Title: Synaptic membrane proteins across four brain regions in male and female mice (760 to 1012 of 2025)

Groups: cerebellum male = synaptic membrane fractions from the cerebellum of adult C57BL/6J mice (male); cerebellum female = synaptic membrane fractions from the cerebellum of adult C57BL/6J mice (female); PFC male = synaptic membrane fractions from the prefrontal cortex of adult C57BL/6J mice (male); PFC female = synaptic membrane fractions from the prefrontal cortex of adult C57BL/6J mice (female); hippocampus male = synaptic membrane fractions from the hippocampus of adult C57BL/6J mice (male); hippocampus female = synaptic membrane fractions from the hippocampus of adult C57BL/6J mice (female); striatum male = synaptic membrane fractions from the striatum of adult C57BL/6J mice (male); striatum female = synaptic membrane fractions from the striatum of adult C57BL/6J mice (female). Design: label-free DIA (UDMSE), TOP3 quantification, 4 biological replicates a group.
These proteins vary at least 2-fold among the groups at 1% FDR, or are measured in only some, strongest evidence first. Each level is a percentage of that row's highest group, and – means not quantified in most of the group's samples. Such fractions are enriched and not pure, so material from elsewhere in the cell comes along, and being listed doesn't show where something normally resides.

gene name,protein name,cerebellum male,cerebellum female,PFC male,PFC female,hippocampus male,hippocampus female,striatum male,striatum female
Ppp2r2c,Serine/threonine-protein phosphatase 2A 55 kDa regulatory subunit B gamma isoform,85,100,61,67,71,71,22,20
Fkbp3,Peptidyl-prolyl cis-trans isomerase FKBP3,63,71,36,43,22,14,100,99
Snph,Syntaphilin,40,36,99,100,80,71,60,60
Safb,Scaffold attachment factor B1,66,100,26,52,36,37,23,27
Pdia3,Protein disulfide-isomerase A3,94,97,86,85,100,99,42,35
Api5,Apoptosis inhibitor 5,86,100,34,40,42,38,36,33
Syt1,Synaptotagmin-1,47,41,88,80,90,87,98,100
Gabra3,Gamma-aminobutyric acid receptor subunit alpha-3,22,21,68,68,90,100,45,38
Acot9,"Acyl-coenzyme A thioesterase 9, mitochondrial",35,32,99,84,56,51,100,97
Lrrtm4,Leucine-rich repeat transmembrane neuronal protein 4,–,–,98,74,83,100,16,10
Pacs1,Phosphofurin acidic cluster sorting protein 1,32,32,55,59,100,88,75,73
Cdh9,Cadherin-9,–,–,32,26,100,96,55,47
Synpr,Synaptoporin,94,46,46,60,100,91,26,22
Ptpn11,Tyrosine-protein phosphatase non-receptor type 11,88,90,36,32,39,42,100,92
Tdrkh,Tudor and KH domain-containing protein,84,90,91,97,39,28,96,100
Kit,Mast/stem cell growth factor receptor Kit,75,64,25,35,96,100,51,41
Kcna6,Potassium voltage-gated channel subfamily A member 6,–,–,18,12,40,–,72,100
Cux1,Homeobox protein cut-like 1,51,37,21,20,53,100,15,14
Cd9,CD9 antigen,29,34,32,29,35,33,92,100
Stk39,STE20/SPS1-related proline-alanine-rich protein kinase,16,14,14,10,–,–,100,97
Coasy,Bifunctional coenzyme A synthase,14,12,12,16,–,–,100,92
Farp1,"FERM, ARHGEF and pleckstrin domain-containing protein 1",51,52,45,56,88,100,27,26
Fgf12,Fibroblast growth factor 12,100,74,21,24,30,28,57,58
Tomm70,Mitochondrial import receptor subunit TOM70,41,42,75,68,56,50,95,100
Gstm1,Glutathione S-transferase Mu 1,75,69,28,33,22,20,97,100
Dync1li1,Cytoplasmic dynein 1 light intermediate chain 1,63,100,47,55,16,23,86,74
Trim3,Tripartite motif-containing protein 3,79,100,35,41,47,53,34,33
Camk2g,Calcium/calmodulin-dependent protein kinase type II subunit gamma,37,35,95,100,84,80,64,58
Hbb-y,Hemoglobin subunit epsilon-Y2,16,30,61,48,76,77,100,78
Naxe,NAD(P)H-hydrate epimerase,55,38,53,46,27,20,100,96
Psmc6,26S proteasome regulatory subunit 10B,100,99,52,48,42,47,40,34
Ptprz1,Receptor-type tyrosine-protein phosphatase zeta,61,70,76,93,96,100,34,42
Ube2n,Ubiquitin-conjugating enzyme E2 N,48,47,23,17,16,18,100,86
Rps20,Small ribosomal subunit protein uS10,100,82,–,17,–,–,–,–
Mlf2,Myeloid leukemia factor 2,28,33,53,57,34,37,81,100
Arcn1,Coatomer subunit delta,83,100,33,34,30,28,45,41
Ddx5,Probable ATP-dependent RNA helicase DDX5,85,100,51,53,49,51,45,36
Ahcyl2,Putative adenosylhomocysteinase 3,100,88,38,37,45,46,46,49
Lama1,Laminin subunit alpha-1,37,35,91,100,91,97,70,80
Adsl,Adenylosuccinate lyase,91,100,38,33,39,43,59,59
Flot1,Flotillin-1,38,39,75,81,94,100,61,61
Prdx5,"Peroxiredoxin-5, mitochondrial",71,62,61,54,36,29,100,97
Numbl,Numb-like protein,32,32,55,56,93,100,28,33
Rps27a,Ubiquitin-ribosomal protein eS31 fusion protein,100,91,35,36,22,21,42,39
Rabl6,Rab-like protein 6,98,100,47,41,72,70,32,32
Tomm22,Mitochondrial import receptor subunit TOM22 homolog,36,34,72,73,45,41,93,100
Pde4a,"3',5'-cyclic-AMP phosphodiesterase 4A",21,–,81,100,53,49,60,64
Eci2,Enoyl-CoA delta isomerase 2,15,50,64,73,91,100,85,90
Tbcd,Tubulin-specific chaperone D,35,34,88,93,100,94,56,58
Tspan9,Tetraspanin-9,65,19,82,90,30,21,90,100
Myo6,Unconventional myosin-VI,100,99,40,38,57,58,45,48
Akr1a1,Aldo-keto reductase family 1 member A1,76,69,36,37,82,100,48,44
Atp2b4,Plasma membrane calcium-transporting ATPase 4,41,39,85,91,96,100,73,78
Cluh,Clustered mitochondria protein homolog,86,100,27,37,29,26,39,35
Lzts1,Leucine zipper putative tumor suppressor 1,34,42,100,91,64,52,85,90
Impa1,Inositol monophosphatase 1,100,95,37,30,71,69,26,27
Mrpl28,Large ribosomal subunit protein bL28m,37,47,60,100,17,–,97,100
Lmnb2,Lamin-B2,93,100,31,38,64,74,29,31
Mcam,Cell surface glycoprotein MUC18,100,96,–,–,23,21,–,–
Efhd2,EF-hand domain-containing protein D2,100,97,58,61,79,83,21,14
Coro2b,Coronin-2B,100,81,43,31,53,44,62,57
Iqsec3,IQ motif and SEC7 domain-containing protein 3,39,34,100,97,63,57,94,93
Vps13c,Intermembrane lipid transfer protein VPS13C,60,76,59,66,80,100,32,33
Psmb4,Proteasome subunit beta type-4,47,44,18,34,23,27,98,100
Rasa3,Ras GTPase-activating protein 3,100,82,32,39,56,59,47,44
Copa,Coatomer subunit alpha,73,100,24,27,25,30,56,56
Bsg,Basigin,93,88,70,68,87,100,44,43
Cast,Calpastatin,16,16,100,86,51,45,–,–
U2af2,Splicing factor U2AF 65 kDa subunit,89,100,50,48,31,20,35,41
Tpm3,Tropomyosin alpha-3 chain,82,94,75,70,100,68,29,41
G3bp2,Ras GTPase-activating protein-binding protein 2,72,85,56,81,100,81,6,57
Kcnc1,Voltage-gated potassium channel KCNC1,100,90,50,35,37,42,14,–
Sod2,"Superoxide dismutase [Mn], mitochondrial",37,39,38,38,27,22,90,100
Trappc9,Trafficking protein particle complex subunit 9,52,70,74,42,100,100,34,36
Rasgrf2,Ras-specific guanine nucleotide-releasing factor 2,82,100,63,52,35,28,34,36
Tln2,Talin-2,33,35,49,47,43,33,93,100
Dhrs4,Dehydrogenase/reductase SDR family member 4,69,47,37,31,24,25,96,100
Sorcs3,VPS10 domain-containing receptor SorCS3,21,19,82,87,80,100,–,33
Ccar2,Cell cycle and apoptosis regulator protein 2,80,100,56,44,29,28,42,49
Yars1,"Tyrosine--tRNA ligase, cytoplasmic",73,100,94,80,84,87,31,34
Gcn1,Stalled ribosome sensor GCN1,49,50,38,47,39,33,100,99
Faah,Fatty-acid amide hydrolase 1,42,36,84,91,96,100,96,93
Rdh11,Retinol dehydrogenase 11,97,100,40,47,26,36,30,32
Mrpl37,Large ribosomal subunit protein mL37,26,17,74,78,17,–,100,85
Cep85,Centrosomal protein of 85 kDa,100,75,31,26,27,41,17,20
Snrpf,Small nuclear ribonucleoprotein F,83,100,32,73,19,16,27,41
Pitpnm1,Membrane-associated phosphatidylinositol transfer protein 1,100,94,36,37,32,37,63,49
Mapre2,Microtubule-associated protein RP/EB family member 2,87,100,44,47,49,51,36,42
Cplane1,Ciliogenesis and planar polarity effector 1,34,40,92,100,78,73,36,37
Cacnb2,Voltage-dependent L-type calcium channel subunit beta-2,13,17,39,27,89,100,88,99
Cisd2,CDGSH iron-sulfur domain-containing protein 2,33,26,90,72,59,100,31,26
Cadm2,Cell adhesion molecule 2,48,44,95,93,82,100,93,97
Dnajb6,DnaJ homolog subfamily B member 6,18,11,45,66,18,34,94,100
Sh3gl2,Endophilin-A1,96,100,60,63,71,65,42,39
Spg7,Mitochondrial inner membrane m-AAA protease component paraplegin,27,30,64,52,50,39,91,100
Atp6v1g2,V-type proton ATPase subunit G 2,40,38,30,35,26,24,100,97
Ice1,Little elongation complex subunit 1,26,26,78,100,59,70,99,84
Crat,Carnitine O-acetyltransferase,41,52,62,52,41,34,100,94
Paics,Bifunctional phosphoribosylaminoimidazole carboxylase/phosphoribosylaminoimidazole succinocarboxamide synthetase,93,100,31,28,41,38,50,51
Hmgcl,"Hydroxymethylglutaryl-CoA lyase, mitochondrial",100,86,86,71,40,29,92,80
Uqcrq,Cytochrome b-c1 complex subunit 8,44,43,59,43,32,22,89,100
Tom1l2,TOM1-like protein 2,74,95,58,56,100,84,34,26
Agap1,"Arf-GAP with GTPase, ANK repeat and PH domain-containing protein 1",87,95,100,76,26,27,33,39
Psmb5,Proteasome subunit beta type-5,29,20,38,24,–,–,79,100
Cpap,Centrosomal P4.1-associated protein,90,100,18,18,–,–,–,–
Bdh1,"D-beta-hydroxybutyrate dehydrogenase, mitochondrial",39,34,60,51,34,28,91,100
Mrps34,Small ribosomal subunit protein mS34,70,67,87,100,37,33,29,32
Rabgap1,Rab GTPase-activating protein 1,58,48,27,29,30,31,100,93
Uqcc2,Ubiquinol-cytochrome c reductase complex assembly factor 2,45,39,49,53,21,22,100,94
Ndrg2,Protein NDRG2,100,91,40,38,55,54,47,44
Hp1bp3,Heterochromatin protein 1-binding protein 3,88,100,18,35,36,37,49,30
Ndufaf2,NADH dehydrogenase [ubiquinone] 1 alpha subcomplex assembly factor 2,50,47,74,91,36,28,99,100
Fubp1,Far upstream element-binding protein 1,68,100,23,32,46,41,11,–
Cst3,Cystatin-C,18,16,23,50,34,28,73,100
Ndufv3,"NADH dehydrogenase [ubiquinone] flavoprotein 3, mitochondrial",74,24,100,74,87,74,24,23
Ndrg3,Protein NDRG3,100,98,75,80,82,82,37,40
Prdx2,Peroxiredoxin-2,100,97,57,57,64,59,38,38
Prpf40a,Pre-mRNA-processing factor 40 homolog A,81,100,33,37,32,33,25,31
Decr1,"2,4-dienoyl-CoA reductase [(3E)-enoyl-CoA-producing], mitochondrial",100,73,52,55,36,32,100,98
Tex15,Testis-expressed protein 15,28,34,64,55,80,100,43,42
Tiam1,Rho guanine nucleotide exchange factor TIAM1,96,100,–,–,68,67,24,33
Bcl9l,B-cell CLL/lymphoma 9-like protein,27,30,26,21,58,51,88,100
Acadsb,"Short/branched chain specific acyl-CoA dehydrogenase, mitochondrial",53,41,62,55,40,24,100,90
Ppm1e,Protein phosphatase 1E,27,34,71,100,84,96,42,46
Smarce1,SWI/SNF-related matrix-associated actin-dependent regulator of chromatin subfamily E member 1,77,100,26,48,19,22,–,–
Actl6b,Actin-like protein 6B,91,100,39,41,41,47,28,23
Arf4,ADP-ribosylation factor 4,36,32,29,33,32,35,53,100
Ntrk2,BDNF/NT-3 growth factors receptor,28,30,80,79,100,84,56,56
Fam163b,Protein FAM163B,–,–,100,95,64,43,66,59
Angel2,Protein angel homolog 2,21,33,29,26,25,23,96,100
Clip2,CAP-Gly domain-containing linker protein 2,67,80,77,94,100,97,33,31
Sorl1,Sortilin-related receptor,85,100,89,98,75,98,36,39
Fam184b,Protein FAM184B,60,71,38,28,29,27,100,95
Bnip3l,BCL2/adenovirus E1B 19 kDa protein-interacting protein 3-like,33,20,100,85,92,90,68,96
Lingo2,Leucine-rich repeat and immunoglobulin-like domain-containing nogo receptor-interacting protein 2,–,–,69,50,79,100,26,28
Pdcd6,Programmed cell death protein 6,49,37,36,44,40,29,100,79
Mpp2,MAGUK p55 subfamily member 2,81,81,86,89,100,97,44,46
G6pdx,Glucose-6-phosphate 1-dehydrogenase X,94,100,31,36,36,35,–,35
Hnrnpll,Heterogeneous nuclear ribonucleoprotein L-like,71,100,21,29,23,29,67,76
Tmod2,Tropomodulin-2,66,67,80,87,100,91,39,37
Uso1,General vesicular transport factor p115,51,47,90,98,100,93,32,32
H2az2,Histone H2A.V,86,100,20,27,17,23,27,19
Tjp1,Tight junction protein 1,39,50,54,53,48,47,94,100
Mrps26,Small ribosomal subunit protein mS26,54,89,100,80,–,15,–,–
Ilf3,Interleukin enhancer-binding factor 3,69,100,22,22,22,22,40,47
Tiprl,TIP41-like protein,44,44,80,64,36,24,90,100
Mtor,Serine/threonine-protein kinase mTOR,49,48,51,55,37,33,92,100
Ush2A,Usherin,95,100,51,51,36,34,62,68
Rph3a,Rabphilin-3A,100,99,63,65,56,55,49,41
Sfxn1,Sideroflexin-1,44,46,100,98,82,81,95,96
Als2,Alsin,100,97,34,40,32,52,25,26
Prickle2,Prickle-like protein 2,41,34,48,44,100,79,28,28
Erp29,Endoplasmic reticulum resident protein 29,100,86,27,28,46,34,49,51
Kif27,Kinesin-like protein KIF27,21,27,44,16,84,100,–,–
Qdpr,Dihydropteridine reductase,60,62,37,46,46,45,100,98
Gnaz,Guanine nucleotide-binding protein G(z) subunit alpha,37,39,65,72,91,100,59,57
Cdc42ep1,Cdc42 effector protein 1,100,97,48,13,–,–,33,37
Urb1,Nucleolar pre-ribosomal-associated protein 1,31,33,57,57,44,40,97,100
Rcc2,Protein RCC2,73,100,26,29,50,66,32,26
Dtna,Dystrobrevin alpha,100,100,49,50,61,56,38,39
Atl3,Atlastin-3,34,32,39,36,100,93,92,93
Lrriq1,Leucine-rich repeat- and IQ domain-containing protein 1,34,30,60,100,80,59,13,23
Lrfn1,Leucine-rich repeat and fibronectin type III domain-containing protein 1,25,27,53,56,100,82,40,44
Pgm2l1,"Glucose 1,6-bisphosphate synthase",28,26,34,22,38,41,100,100
Lap3,Cytosol aminopeptidase,42,43,32,32,26,25,95,100
Cdk5rap2,CDK5 regulatory subunit-associated protein 2,28,34,60,72,84,84,100,84
Eif4a3,Eukaryotic initiation factor 4A-III,74,100,30,32,27,36,54,64
Tomm40l,Mitochondrial import receptor subunit TOM40B,33,34,100,40,28,27,64,70
Tenm2,Teneurin-2,21,27,37,54,92,100,45,47
Abi1,Abl interactor 1,74,76,70,79,90,100,41,39
Tmem11,"Transmembrane protein 11, mitochondrial",27,31,55,42,43,43,98,100
Glrx5,"Glutaredoxin-related protein 5, mitochondrial",50,55,22,97,97,100,10,10
Yme1l1,ATP-dependent zinc metalloprotease YME1L1,32,30,100,76,48,40,66,64
Mapk3,Mitogen-activated protein kinase 3,100,90,41,40,63,67,86,84
Tex14,Inactive serine/threonine-protein kinase TEX14,86,100,28,36,22,31,–,32
Tmem65,Transmembrane protein 65,35,33,37,20,23,20,97,100
Cryab,Alpha-crystallin B chain,100,93,27,24,39,48,49,66
Flot2,Flotillin-2,39,37,66,65,95,100,77,72
Gstm3,Glutathione S-transferase Mu 3,15,43,49,28,72,83,100,99
Khsrp,Far upstream element-binding protein 2,60,100,49,37,35,30,20,20
Timm8a1,Mitochondrial import inner membrane translocase subunit Tim8 A,89,73,92,73,100,99,26,25
Grm2,Metabotropic glutamate receptor 2,43,40,89,96,98,100,73,72
Cbx5,Chromobox protein homolog 5,75,100,37,38,22,19,–,–
Astn2,Astrotactin-2,60,66,91,100,93,95,37,33
Card11,Caspase recruitment domain-containing protein 11,100,95,35,41,50,56,22,22
Cd81,CD81 antigen,40,34,27,36,27,31,95,100
Osbp,Oxysterol-binding protein 1,44,29,–,–,–,–,100,98
Cspg5,Chondroitin sulfate proteoglycan 5,26,20,57,100,46,47,42,47
Abcf3,ATP-binding cassette sub-family F member 3,32,27,100,80,82,60,83,74
Slc25a46,Mitochondrial outer membrane protein SLC25A46,39,36,100,89,60,48,83,84
Nefm,Neurofilament medium polypeptide,75,78,47,56,98,100,34,31
Shank1,SH3 and multiple ankyrin repeat domains protein 1,77,78,100,92,85,79,38,38
Rfc1,Replication factor C subunit 1,28,32,59,72,98,100,34,38
Vps13b,Intermembrane lipid transfer protein VPS13B,46,30,57,64,95,100,51,50
Cdh6,Cadherin-6,27,17,100,96,78,65,52,49
Camsap1,Calmodulin-regulated spectrin-associated protein 1,49,43,90,92,100,95,94,78
Chd4,Chromodomain-helicase-DNA-binding protein 4,84,100,34,27,49,48,34,32
Psmc2,26S proteasome regulatory subunit 7,100,95,91,86,50,56,53,46
Exd2,Exonuclease 3'-5' domain-containing protein 2,32,36,100,89,69,61,60,69
Adgrl3,Adhesion G protein-coupled receptor L3,47,45,88,89,100,94,43,45
Dnpep,Aspartyl aminopeptidase,55,59,51,47,29,22,100,91
Ctnnb1,Catenin beta-1,42,45,80,84,97,100,50,48
Plxnc1,Plexin-C1,33,37,82,75,83,71,95,100
Mtx1,Metaxin-1,36,39,90,92,50,50,87,100
Septin1,Septin-1,22,9,21,21,–,–,80,100
Lrp1b,Low-density lipoprotein receptor-related protein 1B,38,22,61,51,83,100,17,40
Cftr,Cystic fibrosis transmembrane conductance regulator,63,70,72,65,100,97,28,35
Wdr13,WD repeat-containing protein 13,51,61,62,82,27,27,97,100
Rpl38,Large ribosomal subunit protein eL38,87,94,91,86,100,90,35,33
Ndufb4,NADH dehydrogenase [ubiquinone] 1 beta subcomplex subunit 4,72,59,93,90,60,40,95,100
Atp5me,"ATP synthase F(0) complex subunit e, mitochondrial",25,19,100,45,17,16,86,77
Sgta,Small glutamine-rich tetratricopeptide repeat-containing protein alpha,72,53,31,50,31,42,90,100
Kgd4,Alpha-ketoglutarate dehydrogenase component 4,22,14,21,18,13,10,83,100
Ep300,Histone acetyltransferase p300,13,10,26,26,100,91,35,38
Wfs1,Wolframin,23,50,57,73,72,73,100,97
Ppp2r2b,Serine/threonine-protein phosphatase 2A 55 kDa regulatory subunit B beta isoform,42,52,40,23,9,18,91,100
Magi3,"Membrane-associated guanylate kinase, WW and PDZ domain-containing protein 3",52,66,72,70,100,77,30,26
Hepacam,Hepatic and glial cell adhesion molecule,100,98,43,50,63,66,61,55
Ak4,"Adenylate kinase 4, mitochondrial",100,59,48,27,27,22,86,81
Arpc1a,Actin-related protein 2/3 complex subunit 1A,58,50,58,53,47,39,100,100
Msn,Moesin,94,100,38,50,38,33,34,34
Stmn1,Stathmin,56,56,83,87,100,86,38,33
Cldn10,Claudin-10,49,19,33,26,31,23,100,91
Sart1,U4/U6.U5 tri-snRNP-associated protein 1,47,59,39,37,24,18,89,100
Csnk1g1,Casein kinase I isoform gamma-1,33,27,59,46,100,91,87,74
Hivep1,Zinc finger protein 40,31,31,69,45,45,33,100,91
Palm,Paralemmin-1,59,46,67,77,90,100,33,28
Cd82,CD82 antigen,95,100,33,39,78,78,68,78
Plxna1,Plexin-A1,47,32,71,69,85,67,100,85
Ahcyl1,S-adenosylhomocysteine hydrolase-like protein 1,92,100,48,55,63,66,51,46
Exog,"Nuclease EXOG, mitochondrial",43,33,95,84,60,48,94,100
Folh1,Glutamate carboxypeptidase 2,46,32,29,36,–,–,100,87
Cct2,T-complex protein 1 subunit beta,84,100,55,54,61,65,36,38
Aldh4a1,"Delta-1-pyrroline-5-carboxylate dehydrogenase, mitochondrial",94,94,59,55,37,29,100,98
Nell2,Protein kinase C-binding protein NELL2,30,38,77,95,100,82,37,34
Nectin1,Nectin-1,45,39,71,97,39,42,88,100
Adss1,Adenylosuccinate synthetase isozyme 1,72,100,26,27,40,40,43,29
Rps16,Small ribosomal subunit protein uS9,33,30,47,61,54,45,100,99
Pgls,6-phosphogluconolactonase,100,73,43,40,46,37,36,34
Ufl1,E3 UFM1-protein ligase 1,58,44,70,75,32,32,93,100
Mark1,Serine/threonine-protein kinase MARK1,38,35,83,91,67,73,100,88
Kmt2a,Histone-lysine N-methyltransferase 2A,75,100,33,47,19,41,93,89
Bltp1,Bridge-like lipid transfer protein family member 1,40,37,57,58,57,59,100,92
Kcnab1,Voltage-gated potassium channel subunit beta-1,34,39,21,30,50,57,68,100
Ppox,Protoporphyrinogen oxidase,55,38,82,62,39,19,100,99
Rps23,Small ribosomal subunit protein uS12,82,62,26,30,27,25,90,100
Erh,Enhancer of rudimentary homolog,98,100,55,55,23,21,40,44
Ggt7,Glutathione hydrolase 7,82,85,52,50,85,100,32,29
Npr1,Atrial natriuretic peptide receptor 1,24,20,63,74,81,73,100,100
Gls,"Glutaminase kidney isoform, mitochondrial",49,43,95,96,66,57,100,97
Ina,Alpha-internexin,75,76,45,49,100,93,33,31
Akr1b1,Aldo-keto reductase family 1 member B1,50,37,38,31,28,28,95,100
Arfgap1,ADP-ribosylation factor GTPase-activating protein 1,51,43,92,100,73,64,53,48